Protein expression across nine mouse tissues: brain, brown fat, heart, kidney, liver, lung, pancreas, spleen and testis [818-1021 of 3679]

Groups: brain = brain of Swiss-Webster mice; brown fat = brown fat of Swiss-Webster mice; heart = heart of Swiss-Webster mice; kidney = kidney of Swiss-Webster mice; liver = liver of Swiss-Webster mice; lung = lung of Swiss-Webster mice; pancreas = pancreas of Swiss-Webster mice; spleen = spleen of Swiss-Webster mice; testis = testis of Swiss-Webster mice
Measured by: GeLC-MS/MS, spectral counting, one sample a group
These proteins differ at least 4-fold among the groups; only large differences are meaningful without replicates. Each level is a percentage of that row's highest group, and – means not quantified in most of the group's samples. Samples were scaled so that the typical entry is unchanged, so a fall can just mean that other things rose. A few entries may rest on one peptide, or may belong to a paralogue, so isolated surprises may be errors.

gene	protein	brain	brown fat	heart	kidney	liver	lung	pancreas	spleen	testis
Smc4	Structural maintenance of chromosomes protein 4	1	11	7	11	4	7	19	100	48
Gnmt	Glycine N-methyltransferase	–	–	–	4	100	–	42	–	–
Acox2	Peroxisomal acyl-coenzyme A oxidase 2	–	–	–	70	100	1	–	–	–
Ggt1	Glutathione hydrolase 1 proenzyme	–	2	2	100	3	1	44	1	2
Trip12	E3 ubiquitin-protein ligase TRIP12	13	4	15	1	1	7	10	37	100
Supt5h	Transcription elongation factor SPT5	28	23	27	11	21	37	75	55	100
Itih1	Inter-alpha-trypsin inhibitor heavy chain H1	4	51	100	46	73	59	13	21	34
Gfm1	Elongation factor G, mitochondrial	15	74	100	54	37	7	4	19	11
Mogs	Mannosyl-oligosaccharide glucosidase	9	17	12	27	58	28	100	62	37
Rab3gap2	Rab3 GTPase-activating protein non-catalytic subunit	100	34	44	29	14	48	81	47	58
Snca	Alpha-synuclein	100	6	5	2	12	20	4	7	–
Samm50	Sorting and assembly machinery component 50 homolog	1	100	80	44	11	11	10	13	19
Plg	Plasminogen	–	100	48	27	92	60	19	6	26
Hrsp12	Ribonuclease UK114	28	9	3	90	100	7	31	9	7
Acat2	Acetyl-CoA acetyltransferase, cytosolic	67	77	10	48	100	34	29	28	36
Mosc2	MOSC domain-containing protein 2, mitochondrial	19	75	65	81	100	32	41	30	33
Mettl7a1	MCG20149, isoform CRA_a	4	26	7	55	60	100	10	2	1
Bphl	Serine hydrolase BPHL	43	45	58	100	88	21	27	15	10
Atp6v1e1	V-type proton ATPase subunit E 1	100	9	12	68	7	23	12	17	11
Atp6v0a1	V-type proton ATPase 116 kDa subunit a 1	100	9	10	4	7	6	4	5	12
Vps13d	Vacuolar protein sorting 13D	93	45	100	26	66	9	–	27	45
Rps19	Small ribosomal subunit protein eS19	31	43	24	32	39	27	100	17	41
Dhx9	ATP-dependent RNA helicase A	–	41	5	19	6	71	100	96	17
Mcm4	DNA replication licensing factor MCM4	–	–	9	9	10	19	12	100	39
Papss2	Bifunctional 3'-phosphoadenosine 5'-phosphosulfate synthase 2	–	2	2	100	65	8	–	4	–
Slc25a42	Mitochondrial coenzyme A transporter SLC25A42	11	100	38	15	20	4	8	3	5
Atad3a	ATPase family AAA domain-containing protein 3A	12	100	56	54	26	–	24	15	19
Rapgef2	Rap guanine nucleotide exchange factor 2	100	2	2	–	–	7	–	1	2
Cdc42bpb	Serine/threonine-protein kinase MRCK beta	100	59	47	15	20	54	59	20	33
Pitpna	Phosphatidylinositol transfer protein alpha isoform	100	20	42	29	16	40	22	37	21
Fmo1	Flavin-containing monooxygenase 1	–	64	9	64	70	100	–	–	–
Dhx15	ATP-dependent RNA helicase DHX15	32	31	25	45	36	45	42	100	77
Hcls1	Hematopoietic lineage cell-specific protein	–	2	2	–	–	4	–	100	–
Ndufs8	NADH dehydrogenase [ubiquinone] iron-sulfur protein 8, mitochondrial	11	70	100	52	29	13	12	15	15
Gyk	Glycerol kinase	1	35	16	100	43	–	–	–	2
LOC100046344	Nucleoside diphosphate kinase A	80	29	21	44	55	27	100	24	54
Ctrc	Chymotrypsin-C	–	–	–	–	–	–	100	3	1
Hspa12a	Heat shock 70 kDa protein 12A	100	15	5	27	–	12	–	6	12
Slc8a2	Sodium/calcium exchanger 2	100	–	–	–	–	–	–	–	5
Fabp7	Fatty acid-binding protein, brain	100	2	–	8	3	–	–	4	–
Gnb2	Guanine nucleotide-binding protein G(I)/G(S)/G(T) subunit beta-2	100	31	27	27	22	34	22	28	23
Mecr	Enoyl-[acyl-carrier-protein] reductase, mitochondrial	33	100	43	32	32	6	62	14	11
Sdpr	Serum deprivation-response protein	1	100	75	3	3	77	6	17	2
Cav1	Caveolin-1	–	100	55	5	4	60	14	7	20
Blvrb	Flavin reductase (NADPH)	35	100	84	35	87	81	20	99	26
Dnahc12	Dynein heavy chain 12, axonemal	–	2	–	–	–	–	–	–	100
Pgrmc1	Membrane-associated progesterone receptor component 1	43	40	18	44	100	34	46	13	47
2610016E04Rik	Putative uncharacterized protein	1	7	7	35	100	6	6	4	4
Coq5	2-methoxy-6-polyprenyl-1,4-benzoquinol methylase, mitochondrial	6	49	100	26	17	–	4	3	1
LOC633594	LOC633594 protein	–	–	100	–	–	–	–	2	–
Arhgdib	Rho GDP-dissociation inhibitor 2	20	11	34	26	23	44	6	100	10
Plxnb1	Plexin-B1	100	–	2	8	10	4	–	–	–
Dip2b	Disco-interacting protein 2 homolog B	100	13	18	–	–	17	16	19	7
Ppp2cb	Serine/threonine-protein phosphatase 2A catalytic subunit beta isoform	100	52	56	26	25	49	14	35	27
Asrgl1	Isoaspartyl peptidase/L-asparaginase	100	2	32	5	3	4	2	15	66
Nans	N-acetylneuraminate-9-phosphate synthase	27	16	7	12	22	31	100	36	25
Ikbkap	Elongator complex protein 1	25	18	22	12	15	16	100	47	46
Rps10	Small ribosomal subunit protein eS10	14	34	27	35	51	30	100	59	20
Srprb	Signal recognition particle receptor subunit beta	25	2	25	19	31	15	100	18	21
Gstp2	Glutathione S-transferase P 2	38	23	25	29	47	40	100	30	28
Srp72	signal recognition particle 72	16	18	16	30	44	20	100	49	28
Erp44	Endoplasmic reticulum resident protein 44	35	11	20	42	51	24	100	35	71
Sult1a1	Sulfotransferase 1A1	–	5	4	–	100	5	4	–	5
Sec24a	Protein transport protein Sec24A	23	11	18	29	100	24	90	8	21
Ndufa5	NADH dehydrogenase [ubiquinone] 1 alpha subcomplex subunit 5	16	100	71	41	33	15	47	9	27
Cox5a	Cytochrome c oxidase subunit 5A, mitochondrial	26	100	58	38	31	14	25	25	33
Ndufb6	NADH dehydrogenase [ubiquinone] 1 beta subcomplex subunit 6	21	100	62	52	52	20	8	–	10
Hspb1	Heat shock protein beta-1	9	75	100	24	1	56	6	11	29
Anxa1	Annexin A1	6	57	51	25	19	100	54	57	24
LOC100046081	Ubiquitin thioesterase OTUB1	100	23	53	21	21	30	37	41	52
BC026585	Quinone oxidoreductase-like protein 2	9	18	4	100	13	–	2	2	3
Khk	Ketohexokinase	1	–	–	100	98	–	8	–	–
Asl	Argininosuccinate lyase	13	9	2	100	70	15	68	25	19
Hsd11b1	11-beta-hydroxysteroid dehydrogenase 1	6	18	–	16	100	53	4	14	–
Dhtkd1	2-oxoadipate dehydrogenase complex component E1	–	30	–	63	100	–	25	1	10
Akr1d1	Aldo-keto reductase family 1 member D1	1	5	5	5	100	3	4	2	5
Gstk1	Glutathione S-transferase kappa 1	29	87	84	86	100	47	15	5	4
Trrap	Transformation/transcription domain-associated protein	49	11	–	18	1	6	–	100	32
Dnajb11	DnaJ homolog subfamily B member 11	14	–	9	20	40	18	100	29	36
Gm10321	60S ribosomal protein L9	7	21	18	15	25	25	100	24	13
Cobll1	Cordon-bleu protein-like 1	6	9	97	48	42	70	100	8	11
Tmem214	Transmembrane protein 214	–	–	–	–	15	5	100	7	–
Tns3	Tensin-3	10	2	11	9	3	100	13	20	5
Xpnpep1	Xaa-Pro aminopeptidase 1	51	39	42	97	21	34	46	50	100
Sirpa	Tyrosine-protein phosphatase non-receptor type substrate 1	100	–	2	3	2	9	–	17	–
Amph	Amphiphysin	100	2	–	–	–	9	–	–	–
Pde2a	cGMP-dependent 3',5'-cyclic phosphodiesterase	100	39	15	5	5	–	4	19	–
Sncb	Beta-synuclein	100	–	–	–	3	–	–	2	6
Grlf1	Glucocorticoid receptor DNA-binding factor 1	100	–	15	–	9	22	2	2	15
Prodh	Proline dehydrogenase 1, mitochondrial	26	35	28	100	62	1	–	1	–
Ptges2	Prostaglandin E synthase 2	49	74	100	40	29	10	6	12	21
Cast	Calpastatin	–	60	100	3	35	98	31	32	27
Nrap	Nebulin-related-anchoring protein	–	–	100	–	–	1	–	–	–
Lamb2	Laminin subunit beta-2	1	21	100	4	–	22	2	3	27
Ncapd2	Condensin complex subunit 1	1	2	2	4	3	9	6	100	34
Sqrdl	Sulfide:quinone oxidoreductase, mitochondrial	1	14	17	48	100	40	25	20	4
Slc25a1	Tricarboxylate transport protein, mitochondrial	13	100	7	43	59	20	25	13	27
Gm11273	cytochrome c oxidase, subunit Vb	25	100	95	51	36	14	30	7	37
Acsf3	Malonate--CoA ligase ACSF3, mitochondrial	12	100	15	20	20	1	–	5	1
Maob	Amine oxidase [flavin-containing] B	3	100	24	–	79	32	15	–	8
Arhgef12	Rho guanine nucleotide exchange factor 12	61	16	60	8	17	100	30	5	14
Gucy1a3	Guanylate cyclase soluble subunit alpha-3	10	–	2	1	2	100	–	9	–
Spag9	C-Jun-amino-terminal kinase-interacting protein 4	82	63	75	51	11	100	82	28	47
Slc25a22	Mitochondrial glutamate carrier 1	100	54	30	11	34	6	26	5	1
Mapre3	Microtubule-associated protein RP/EB family member 3	100	7	19	9	8	12	–	7	21
Clasp2	CLIP-associating protein 2	100	12	28	4	–	34	11	29	13
Rab3c	Ras-related protein Rab-3C	100	–	–	–	–	1	4	–	–
Pa2g4	Proliferation-associated protein 2G4	21	35	23	26	32	27	100	65	35
Psat1	Phosphoserine aminotransferase	65	5	2	15	–	18	100	22	43
Lig1	DNA ligase 1	–	–	6	–	–	5	6	100	44
Tst	Thiosulfate sulfurtransferase	41	68	34	44	100	42	30	8	42
Mvp	Major vault protein	–	90	21	34	100	73	21	44	18
Arhgef1	Rho guanine nucleotide exchange factor 1	3	5	29	3	9	84	9	100	12
Mcm2	DNA replication licensing factor MCM2	–	2	15	25	34	31	41	100	49
Calb2	Calretinin	100	5	–	10	2	–	2	–	–
Pacs1	Phosphofurin acidic cluster sorting protein 1	100	14	30	–	–	31	17	14	46
Ddah1	N(G),N(G)-dimethylarginine dimethylaminohydrolase 1	100	2	17	64	29	31	–	2	21
Ndufc2	NADH dehydrogenase [ubiquinone] 1 subunit C2	21	100	55	36	17	7	22	5	17
Acss2	Acetyl-coenzyme A synthetase, cytoplasmic	36	100	21	74	62	26	2	21	33
Timm44	Mitochondrial import inner membrane translocase subunit TIM44	15	100	53	32	26	5	26	19	26
Echdc1	Ethylmalonyl-CoA decarboxylase	18	100	10	26	39	12	28	14	1
Spr	Sepiapterin reductase	91	100	78	70	90	51	39	24	30
Hmcn1	Hemicentin-1	3	–	–	–	–	100	–	34	–
Ipo4	Importin-4	30	12	21	17	28	17	100	23	83
Sec23ip	SEC23-interacting protein	32	24	42	32	44	45	100	52	83
Arfgef1	Brefeldin A-inhibited guanine nucleotide-exchange protein 1	68	14	29	79	17	28	100	38	47
Gcc2	GRIP and coiled-coil domain-containing protein 2	44	10	6	64	19	26	100	20	31
Mcm6	DNA replication licensing factor MCM6	–	2	12	18	9	20	24	100	47
Samd9l	Sterile alpha motif domain-containing protein 9-like	–	5	19	100	–	29	2	50	–
Chdh	Choline dehydrogenase, mitochondrial	–	87	2	100	71	–	20	1	12
Cryz	Quinone oxidoreductase	30	46	25	100	38	23	20	13	28
Pitpnm1	Membrane-associated phosphatidylinositol transfer protein 1	100	7	2	–	–	3	–	16	–
Tuba4a	Tubulin alpha-4A chain	100	36	50	47	28	11	50	33	5
Dock4	Dedicator of cytokinesis protein 4	100	–	4	6	5	73	11	10	1
Uba2	SUMO-activating enzyme subunit 2	47	27	41	42	21	52	20	84	100
Ccdc40	Coiled-coil domain-containing protein 40	2	–	–	–	2	1	2	1	100
Lgals9	Galectin-9	–	2	6	6	100	11	11	44	3
Abca1	Phospholipid-transporting ATPase ABCA1	15	19	4	3	100	15	–	4	42
4931406C07Rik	Ester hydrolase C11orf54 homolog	18	88	10	100	100	19	24	13	15
Mme	Neprilysin	–	37	2	100	–	44	–	6	16
Sult1d1	Sulfotransferase 1 family member D1	–	–	–	100	56	4	–	–	–
Unc45b	Protein unc-45 homolog B	2	5	100	–	–	1	–	1	–
Lgals1	Galectin-1	20	69	61	35	18	61	100	34	33
Gm5121	similar to ribosomal protein S8 isoform 1	12	17	18	18	37	20	100	25	10
Gfpt1	Glutamine--fructose-6-phosphate aminotransferase [isomerizing] 1	6	5	–	37	21	23	100	25	26
Rps11	Small ribosomal subunit protein uS17	12	32	22	25	56	22	100	37	22
Sdf2l1	Stromal cell-derived factor 2-like protein 1	9	2	4	13	40	15	100	29	41
Gm4149	Putative uncharacterized protein	2	25	8	16	22	11	100	26	10
Fam120a	Constitutive coactivator of PPAR-gamma-like protein 1	20	93	51	38	72	67	100	48	7
Garnl1	GTPase-activating RapGAP domain-like 1	100	–	14	1	–	4	18	10	64
Nos1	Nitric oxide synthase 1	100	5	4	1	5	1	–	5	1
Sept7	cell division cycle 10 homolog	100	37	37	31	18	49	38	47	22
Capzb	F-actin-capping protein subunit beta	100	10	26	41	32	59	29	84	27
Sh3gl2	Endophilin-A1	100	–	–	–	–	–	–	–	4
Pde5a	cGMP-specific 3',5'-cyclic phosphodiesterase	–	–	–	–	–	100	–	10	–
Pnp1	Purine nucleoside phosphorylase	62	67	49	84	100	90	29	43	15
BC006779	Putative uncharacterized protein	–	5	–	–	100	1	25	41	–
Cpox	Oxygen-dependent coproporphyrinogen-III oxidase, mitochondrial	8	2	42	53	100	14	40	92	4
H6pd	GDH/6PGL endoplasmic bifunctional protein	–	84	14	66	100	82	7	42	16
Aadat	Kynurenine/alpha-aminoadipate aminotransferase, mitochondrial	–	–	–	100	16	–	–	–	–
Cbr1	Carbonyl reductase [NADPH] 1	82	82	69	100	78	76	81	26	17
Vwf	von Willebrand factor	–	2	8	1	–	69	–	100	–
Tap2	Antigen peptide transporter 2	–	2	2	–	15	19	–	100	1
Nampt	Nicotinamide phosphoribosyltransferase	25	100	48	56	54	45	7	33	36
Adssl1	Adenylosuccinate synthetase isozyme 1	20	100	94	7	5	25	–	6	4
Uqcrb	Cytochrome b-c1 complex subunit 7	17	100	72	43	37	11	41	5	46
Cryab	Alpha-crystallin B chain	11	33	100	27	–	27	–	1	–
Tpm1	Tropomyosin alpha-1 chain	39	20	100	32	8	55	18	38	33
Heatr5b	HEAT repeat-containing protein 5B	64	5	4	88	7	47	63	43	100
Scrib	Protein scribble homolog	2	8	12	13	11	21	54	21	100
Cpd	Carboxypeptidase D	41	8	22	42	3	19	100	3	24
Gmppb	Mannose-1-phosphate guanylyltransferase catalytic subunit beta	13	5	6	14	20	17	100	23	13
Sec63	Translocation protein SEC63 homolog	5	10	16	4	57	15	100	21	22
Ctage5	Cutaneous T-cell lymphoma-associated antigen 5 homolog	6	10	10	33	95	12	100	11	19
Aimp1	Aminoacyl tRNA synthase complex-interacting multifunctional protein 1	31	18	36	22	33	26	100	35	35
Rnase1	Ribonuclease pancreatic	–	–	–	–	–	–	100	3	–
Abcf1	ATP-binding cassette sub-family F member 1	20	38	34	32	77	30	100	54	42
Itih2	Inter-alpha-trypsin inhibitor heavy chain H2	–	55	97	48	100	76	14	20	20
Mki67	Proliferation marker protein Ki-67	2	–	2	–	–	–	–	100	–
Fryl	furry homolog-like isoform 1	24	25	22	4	5	51	39	100	42
Hnrnpa2b1	Heterogeneous nuclear ribonucleoproteins A2/B1	19	63	48	47	54	68	71	100	42
Mthfd1l	Monofunctional C1-tetrahydrofolate synthase, mitochondrial	57	13	6	7	25	18	78	100	46
Ptpn23	Tyrosine-protein phosphatase non-receptor type 23	95	23	28	20	7	39	48	23	100
Wnk1	Serine/threonine-protein kinase WNK1	45	28	37	4	7	61	14	17	100
Herc2	E3 ubiquitin-protein ligase HERC2	33	8	10	26	41	4	2	71	100
Itga7	Integrin alpha-7	–	46	100	1	–	3	–	–	–
Ndufb9	NADH dehydrogenase [ubiquinone] 1 beta subcomplex subunit 9	22	89	100	69	38	10	14	22	21
Gsto1	Glutathione S-transferase omega-1	38	71	100	62	68	70	37	27	14
Glg1	Golgi apparatus protein 1	86	49	92	100	23	32	53	68	95
LOC100046051	flavin containing monooxygenase 5	–	–	–	6	100	1	–	–	–
Tpmt	Thiopurine S-methyltransferase	16	18	23	66	100	10	2	10	23
3110049J23Rik	Phenazine biosynthesis-like domain-containing protein 2	–	5	–	57	100	1	39	–	–
Hnrnpa1	Heterogeneous nuclear ribonucleoprotein A1	22	15	16	24	18	42	60	100	17
Hnrnpf	Heterogeneous nuclear ribonucleoprotein F	6	15	16	34	27	45	56	100	60
Hnrnpl	Heterogeneous nuclear ribonucleoprotein L	10	49	18	21	10	59	56	100	50
Thbd	Thrombomodulin	–	–	4	1	–	100	2	3	4
Csrp1	Cysteine and glycine-rich protein 1	53	20	29	35	8	100	42	40	31
Fam82b	Regulator of microtubule dynamics protein 1	16	100	92	25	37	7	12	8	11
Ssr4	Translocon-associated protein subunit delta	19	10	10	28	43	21	100	21	17
Gm6654	similar to ribosomal protein S26	13	21	10	19	43	17	100	30	17
Stt3b	Dolichyl-diphosphooligosaccharide--protein glycosyltransferase subunit STT3B	–	13	21	41	42	25	100	32	51
Nes	Nestin	–	3	31	13	2	65	100	–	–
Syncrip	Heterogeneous nuclear ribonucleoprotein Q	14	41	29	25	37	44	100	64	26
Mag	Myelin-associated glycoprotein	100	3	–	–	–	–	–	–	–